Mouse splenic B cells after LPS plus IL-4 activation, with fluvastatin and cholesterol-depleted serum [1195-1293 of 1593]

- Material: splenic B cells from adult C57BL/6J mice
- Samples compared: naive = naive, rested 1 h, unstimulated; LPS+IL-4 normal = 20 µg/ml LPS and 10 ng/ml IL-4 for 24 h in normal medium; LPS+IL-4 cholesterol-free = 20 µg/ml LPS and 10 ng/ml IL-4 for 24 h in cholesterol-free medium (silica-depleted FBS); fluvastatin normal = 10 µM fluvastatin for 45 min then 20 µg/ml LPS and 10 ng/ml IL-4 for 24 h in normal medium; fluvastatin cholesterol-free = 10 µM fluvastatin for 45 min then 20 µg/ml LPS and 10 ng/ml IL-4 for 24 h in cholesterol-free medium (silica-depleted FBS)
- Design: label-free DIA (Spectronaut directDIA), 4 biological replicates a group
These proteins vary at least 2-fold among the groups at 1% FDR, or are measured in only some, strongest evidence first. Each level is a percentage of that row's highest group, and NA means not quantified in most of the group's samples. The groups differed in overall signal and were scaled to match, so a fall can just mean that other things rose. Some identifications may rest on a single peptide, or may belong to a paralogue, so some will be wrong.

- Rwdd4: naive = 41, LPS+IL-4 normal = 100, LPS+IL-4 cholesterol-free = 100, fluvastatin normal = 92, fluvastatin cholesterol-free = 91
- Crat: naive = 100, LPS+IL-4 normal = 38, LPS+IL-4 cholesterol-free = 41, fluvastatin normal = 47, fluvastatin cholesterol-free = 66
- Eef1g: naive = 43, LPS+IL-4 normal = 99, LPS+IL-4 cholesterol-free = 100, fluvastatin normal = 88, fluvastatin cholesterol-free = 91
- Timm9: naive = 72, LPS+IL-4 normal = 100, LPS+IL-4 cholesterol-free = 55, fluvastatin normal = 37, fluvastatin cholesterol-free = 81
- Sun2: naive = 100, LPS+IL-4 normal = 49, LPS+IL-4 cholesterol-free = 49, fluvastatin normal = 66, fluvastatin cholesterol-free = 69
- Ulbp1: naive = NA, LPS+IL-4 normal = 26, LPS+IL-4 cholesterol-free = 50, fluvastatin normal = 45, fluvastatin cholesterol-free = 100
- Rap2b: naive = 100, LPS+IL-4 normal = 69, LPS+IL-4 cholesterol-free = 80, fluvastatin normal = 67, fluvastatin cholesterol-free = 43
- Znf296: naive = 31, LPS+IL-4 normal = 70, LPS+IL-4 cholesterol-free = 100, fluvastatin normal = 66, fluvastatin cholesterol-free = 87
- Ccdc167: naive = 36, LPS+IL-4 normal = 91, LPS+IL-4 cholesterol-free = 100, fluvastatin normal = 83, fluvastatin cholesterol-free = 83
- Serinc1: naive = NA, LPS+IL-4 normal = 32, LPS+IL-4 cholesterol-free = NA, fluvastatin normal = 58, fluvastatin cholesterol-free = 100
- Trmt10a: naive = 36, LPS+IL-4 normal = 76, LPS+IL-4 cholesterol-free = 97, fluvastatin normal = 65, fluvastatin cholesterol-free = 100
- Calhm2: naive = 100, LPS+IL-4 normal = 50, LPS+IL-4 cholesterol-free = 46, fluvastatin normal = 53, fluvastatin cholesterol-free = 73
- Emp3: naive = 46, LPS+IL-4 normal = 41, LPS+IL-4 cholesterol-free = 33, fluvastatin normal = 100, fluvastatin cholesterol-free = 52
- Rps19: naive = 47, LPS+IL-4 normal = 100, LPS+IL-4 cholesterol-free = 100, fluvastatin normal = 91, fluvastatin cholesterol-free = 93
- Lpcat2: naive = 100, LPS+IL-4 normal = 30, LPS+IL-4 cholesterol-free = 27, fluvastatin normal = 28, fluvastatin cholesterol-free = 38
- Ltb: naive = 100, LPS+IL-4 normal = NA, LPS+IL-4 cholesterol-free = NA, fluvastatin normal = 27, fluvastatin cholesterol-free = NA
- Nipsnap1: naive = 100, LPS+IL-4 normal = 49, LPS+IL-4 cholesterol-free = 54, fluvastatin normal = 61, fluvastatin cholesterol-free = 75
- Ada: naive = 100, LPS+IL-4 normal = 67, LPS+IL-4 cholesterol-free = 62, fluvastatin normal = 59, fluvastatin cholesterol-free = 44
- Rps29: naive = 45, LPS+IL-4 normal = 94, LPS+IL-4 cholesterol-free = 99, fluvastatin normal = 85, fluvastatin cholesterol-free = 100
- Trafd1: naive = 33, LPS+IL-4 normal = 100, LPS+IL-4 cholesterol-free = 88, fluvastatin normal = 73, fluvastatin cholesterol-free = 73
- Impa2: naive = 100, LPS+IL-4 normal = 78, LPS+IL-4 cholesterol-free = 68, fluvastatin normal = 57, fluvastatin cholesterol-free = 33
- Ctsd: naive = 45, LPS+IL-4 normal = 41, LPS+IL-4 cholesterol-free = 51, fluvastatin normal = 57, fluvastatin cholesterol-free = 100
- Thumpd2: naive = 100, LPS+IL-4 normal = 50, LPS+IL-4 cholesterol-free = 49, fluvastatin normal = 41, fluvastatin cholesterol-free = 42
- Nudt16: naive = 100, LPS+IL-4 normal = 54, LPS+IL-4 cholesterol-free = 48, fluvastatin normal = 60, fluvastatin cholesterol-free = 52
- Znf330: naive = 34, LPS+IL-4 normal = 100, LPS+IL-4 cholesterol-free = 89, fluvastatin normal = 97, fluvastatin cholesterol-free = 81
- H1-6: naive = 100, LPS+IL-4 normal = 36, LPS+IL-4 cholesterol-free = 40, fluvastatin normal = 35, fluvastatin cholesterol-free = 53
- Hck: naive = 100, LPS+IL-4 normal = 39, LPS+IL-4 cholesterol-free = 37, fluvastatin normal = 38, fluvastatin cholesterol-free = 34
- Mmaa: naive = 43, LPS+IL-4 normal = 75, LPS+IL-4 cholesterol-free = 100, fluvastatin normal = 94, fluvastatin cholesterol-free = 84
- Mad2l1: naive = 54, LPS+IL-4 normal = 100, LPS+IL-4 cholesterol-free = 92, fluvastatin normal = 69, fluvastatin cholesterol-free = 50
- Bbx: naive = 100, LPS+IL-4 normal = 58, LPS+IL-4 cholesterol-free = 62, fluvastatin normal = 63, fluvastatin cholesterol-free = 43
- Uba7: naive = 100, LPS+IL-4 normal = 57, LPS+IL-4 cholesterol-free = 48, fluvastatin normal = 61, fluvastatin cholesterol-free = 50
- Pip5k1a: naive = 45, LPS+IL-4 normal = 81, LPS+IL-4 cholesterol-free = 81, fluvastatin normal = 81, fluvastatin cholesterol-free = 100
- Zbtb8os: naive = 72, LPS+IL-4 normal = 100, LPS+IL-4 cholesterol-free = 69, fluvastatin normal = 54, fluvastatin cholesterol-free = 32
- Eif2b5: naive = 46, LPS+IL-4 normal = 100, LPS+IL-4 cholesterol-free = 98, fluvastatin normal = 86, fluvastatin cholesterol-free = 84
- Fbxl20: naive = 100, LPS+IL-4 normal = 39, LPS+IL-4 cholesterol-free = 43, fluvastatin normal = 32, fluvastatin cholesterol-free = 52
- Nedd4: naive = 52, LPS+IL-4 normal = 100, LPS+IL-4 cholesterol-free = 93, fluvastatin normal = 70, fluvastatin cholesterol-free = 30
- Cand2: naive = 62, LPS+IL-4 normal = 100, LPS+IL-4 cholesterol-free = 96, fluvastatin normal = 60, fluvastatin cholesterol-free = 30
- Pdcd2: naive = 47, LPS+IL-4 normal = 100, LPS+IL-4 cholesterol-free = 94, fluvastatin normal = 91, fluvastatin cholesterol-free = 86
- Anxa4: naive = 100, LPS+IL-4 normal = 59, LPS+IL-4 cholesterol-free = 51, fluvastatin normal = 63, fluvastatin cholesterol-free = 40
- Uchl1: naive = 90, LPS+IL-4 normal = 92, LPS+IL-4 cholesterol-free = 60, fluvastatin normal = 100, fluvastatin cholesterol-free = 33
- Fam117b: naive = 52, LPS+IL-4 normal = 26, LPS+IL-4 cholesterol-free = 100, fluvastatin normal = 73, fluvastatin cholesterol-free = NA
- Map2k7: naive = 40, LPS+IL-4 normal = 91, LPS+IL-4 cholesterol-free = 100, fluvastatin normal = 94, fluvastatin cholesterol-free = 99
- Rcn2: naive = 100, LPS+IL-4 normal = 54, LPS+IL-4 cholesterol-free = 47, fluvastatin normal = 51, fluvastatin cholesterol-free = 50
- Aida: naive = 100, LPS+IL-4 normal = 60, LPS+IL-4 cholesterol-free = 49, fluvastatin normal = 82, fluvastatin cholesterol-free = 61
- Elob: naive = 42, LPS+IL-4 normal = 100, LPS+IL-4 cholesterol-free = 79, fluvastatin normal = 61, fluvastatin cholesterol-free = 45
- Ifrd2: naive = 29, LPS+IL-4 normal = 84, LPS+IL-4 cholesterol-free = 92, fluvastatin normal = 95, fluvastatin cholesterol-free = 100
- Polr3e: naive = 43, LPS+IL-4 normal = 94, LPS+IL-4 cholesterol-free = 100, fluvastatin normal = 88, fluvastatin cholesterol-free = 74
- Aar2: naive = 38, LPS+IL-4 normal = 92, LPS+IL-4 cholesterol-free = 100, fluvastatin normal = 82, fluvastatin cholesterol-free = 76
- Gtf2e2: naive = 48, LPS+IL-4 normal = 95, LPS+IL-4 cholesterol-free = 97, fluvastatin normal = 100, fluvastatin cholesterol-free = 89
- Ttc33: naive = 100, LPS+IL-4 normal = 76, LPS+IL-4 cholesterol-free = 63, fluvastatin normal = 72, fluvastatin cholesterol-free = 29
- Rpl37a: naive = 42, LPS+IL-4 normal = 87, LPS+IL-4 cholesterol-free = 89, fluvastatin normal = 90, fluvastatin cholesterol-free = 100
- Pitpnm2: naive = 100, LPS+IL-4 normal = 55, LPS+IL-4 cholesterol-free = 74, fluvastatin normal = 62, fluvastatin cholesterol-free = 27
- Mthfsd: naive = 91, LPS+IL-4 normal = 100, LPS+IL-4 cholesterol-free = 97, fluvastatin normal = 88, fluvastatin cholesterol-free = 46
- Lyn: naive = 100, LPS+IL-4 normal = 58, LPS+IL-4 cholesterol-free = 49, fluvastatin normal = 60, fluvastatin cholesterol-free = 51
- Rmi2: naive = 38, LPS+IL-4 normal = 100, LPS+IL-4 cholesterol-free = 95, fluvastatin normal = 76, fluvastatin cholesterol-free = 55
- Rpl39: naive = 32, LPS+IL-4 normal = 100, LPS+IL-4 cholesterol-free = 69, fluvastatin normal = 59, fluvastatin cholesterol-free = 59
- Serbp1: naive = 47, LPS+IL-4 normal = 97, LPS+IL-4 cholesterol-free = 100, fluvastatin normal = 92, fluvastatin cholesterol-free = 88
- Tmem68: naive = 38, LPS+IL-4 normal = 54, LPS+IL-4 cholesterol-free = 84, fluvastatin normal = 78, fluvastatin cholesterol-free = 100
- Vma12: naive = 43, LPS+IL-4 normal = 68, LPS+IL-4 cholesterol-free = 81, fluvastatin normal = 67, fluvastatin cholesterol-free = 100
- Golph3l: naive = 100, LPS+IL-4 normal = 73, LPS+IL-4 cholesterol-free = 65, fluvastatin normal = 78, fluvastatin cholesterol-free = 32
- Ccnb1: naive = NA, LPS+IL-4 normal = 100, LPS+IL-4 cholesterol-free = 70, fluvastatin normal = 27, fluvastatin cholesterol-free = NA
- Nme6: naive = 28, LPS+IL-4 normal = 91, LPS+IL-4 cholesterol-free = 100, fluvastatin normal = 51, fluvastatin cholesterol-free = 55
- Taf1a: naive = 35, LPS+IL-4 normal = 82, LPS+IL-4 cholesterol-free = 94, fluvastatin normal = 54, fluvastatin cholesterol-free = 100
- Phf14: naive = 100, LPS+IL-4 normal = 59, LPS+IL-4 cholesterol-free = 46, fluvastatin normal = 53, fluvastatin cholesterol-free = 43
- Med8: naive = 44, LPS+IL-4 normal = 100, LPS+IL-4 cholesterol-free = 99, fluvastatin normal = 91, fluvastatin cholesterol-free = 92
- Acad10: naive = 100, LPS+IL-4 normal = 47, LPS+IL-4 cholesterol-free = 40, fluvastatin normal = 49, fluvastatin cholesterol-free = 64
- Rpl34: naive = 47, LPS+IL-4 normal = 99, LPS+IL-4 cholesterol-free = 89, fluvastatin normal = 89, fluvastatin cholesterol-free = 100
- Metap2: naive = 47, LPS+IL-4 normal = 100, LPS+IL-4 cholesterol-free = 99, fluvastatin normal = 86, fluvastatin cholesterol-free = 74
- Cmtm7: naive = 49, LPS+IL-4 normal = 41, LPS+IL-4 cholesterol-free = 29, fluvastatin normal = 73, fluvastatin cholesterol-free = 100
- Hmces: naive = 100, LPS+IL-4 normal = 42, LPS+IL-4 cholesterol-free = 40, fluvastatin normal = 33, fluvastatin cholesterol-free = NA
- Ambra1: naive = 31, LPS+IL-4 normal = 98, LPS+IL-4 cholesterol-free = 100, fluvastatin normal = 88, fluvastatin cholesterol-free = 63
- Ubqln1: naive = 43, LPS+IL-4 normal = 100, LPS+IL-4 cholesterol-free = 56, fluvastatin normal = 54, fluvastatin cholesterol-free = 50
- Eloc: naive = 47, LPS+IL-4 normal = 100, LPS+IL-4 cholesterol-free = 74, fluvastatin normal = 58, fluvastatin cholesterol-free = 39
- H2bc21: naive = 87, LPS+IL-4 normal = 31, LPS+IL-4 cholesterol-free = 33, fluvastatin normal = 35, fluvastatin cholesterol-free = 100
- Polr3h: naive = 36, LPS+IL-4 normal = 100, LPS+IL-4 cholesterol-free = 94, fluvastatin normal = 65, fluvastatin cholesterol-free = 47
- Uimc1: naive = 100, LPS+IL-4 normal = 48, LPS+IL-4 cholesterol-free = 50, fluvastatin normal = 46, fluvastatin cholesterol-free = 53
- Dck: naive = 46, LPS+IL-4 normal = 95, LPS+IL-4 cholesterol-free = 100, fluvastatin normal = 83, fluvastatin cholesterol-free = 30
- Camsap1: naive = 39, LPS+IL-4 normal = 87, LPS+IL-4 cholesterol-free = 100, fluvastatin normal = 87, fluvastatin cholesterol-free = 54
- Nusap1: naive = NA, LPS+IL-4 normal = 100, LPS+IL-4 cholesterol-free = 82, fluvastatin normal = 69, fluvastatin cholesterol-free = 34
- Traf6: naive = 32, LPS+IL-4 normal = 99, LPS+IL-4 cholesterol-free = 98, fluvastatin normal = 100, fluvastatin cholesterol-free = 81
- Mtmr14: naive = 43, LPS+IL-4 normal = 92, LPS+IL-4 cholesterol-free = 100, fluvastatin normal = 75, fluvastatin cholesterol-free = 67
- Hmgn2: naive = 100, LPS+IL-4 normal = 47, LPS+IL-4 cholesterol-free = 53, fluvastatin normal = 59, fluvastatin cholesterol-free = 59
- Trim27: naive = 39, LPS+IL-4 normal = 96, LPS+IL-4 cholesterol-free = 100, fluvastatin normal = 66, fluvastatin cholesterol-free = 80
- Dlg1: naive = 39, LPS+IL-4 normal = 67, LPS+IL-4 cholesterol-free = 84, fluvastatin normal = 67, fluvastatin cholesterol-free = 100
- Casp2: naive = 100, LPS+IL-4 normal = 90, LPS+IL-4 cholesterol-free = 81, fluvastatin normal = 78, fluvastatin cholesterol-free = 46
- Glul: naive = 100, LPS+IL-4 normal = 48, LPS+IL-4 cholesterol-free = 37, fluvastatin normal = 69, fluvastatin cholesterol-free = 53
- Kdsr: naive = 75, LPS+IL-4 normal = 33, LPS+IL-4 cholesterol-free = 47, fluvastatin normal = 66, fluvastatin cholesterol-free = 100
- Tfeb: naive = 100, LPS+IL-4 normal = 57, LPS+IL-4 cholesterol-free = 48, fluvastatin normal = 65, fluvastatin cholesterol-free = 47
- Higd1a: naive = 38, LPS+IL-4 normal = 80, LPS+IL-4 cholesterol-free = 85, fluvastatin normal = 65, fluvastatin cholesterol-free = 100
- Sirt7: naive = 100, LPS+IL-4 normal = 70, LPS+IL-4 cholesterol-free = 69, fluvastatin normal = 56, fluvastatin cholesterol-free = 43
- Nipsnap2: naive = 100, LPS+IL-4 normal = 48, LPS+IL-4 cholesterol-free = 46, fluvastatin normal = 57, fluvastatin cholesterol-free = 72
- Mtbp: naive = NA, LPS+IL-4 normal = 72, LPS+IL-4 cholesterol-free = 100, fluvastatin normal = 37, fluvastatin cholesterol-free = 28
- Psmg3: naive = 44, LPS+IL-4 normal = 100, LPS+IL-4 cholesterol-free = 100, fluvastatin normal = 94, fluvastatin cholesterol-free = 68
- P2rx4: naive = 100, LPS+IL-4 normal = 46, LPS+IL-4 cholesterol-free = 48, fluvastatin normal = 59, fluvastatin cholesterol-free = 65
- Anapc7: naive = 48, LPS+IL-4 normal = 100, LPS+IL-4 cholesterol-free = 97, fluvastatin normal = 80, fluvastatin cholesterol-free = 84
- Rpusd4: naive = 44, LPS+IL-4 normal = 67, LPS+IL-4 cholesterol-free = 75, fluvastatin normal = 58, fluvastatin cholesterol-free = 100
- Tmt1a: naive = 100, LPS+IL-4 normal = 37, LPS+IL-4 cholesterol-free = 35, fluvastatin normal = 46, fluvastatin cholesterol-free = 70
- Cdca2: naive = NA, LPS+IL-4 normal = 98, LPS+IL-4 cholesterol-free = 100, fluvastatin normal = 36, fluvastatin cholesterol-free = NA
- Nucks1: naive = 100, LPS+IL-4 normal = 44, LPS+IL-4 cholesterol-free = 46, fluvastatin normal = 55, fluvastatin cholesterol-free = 68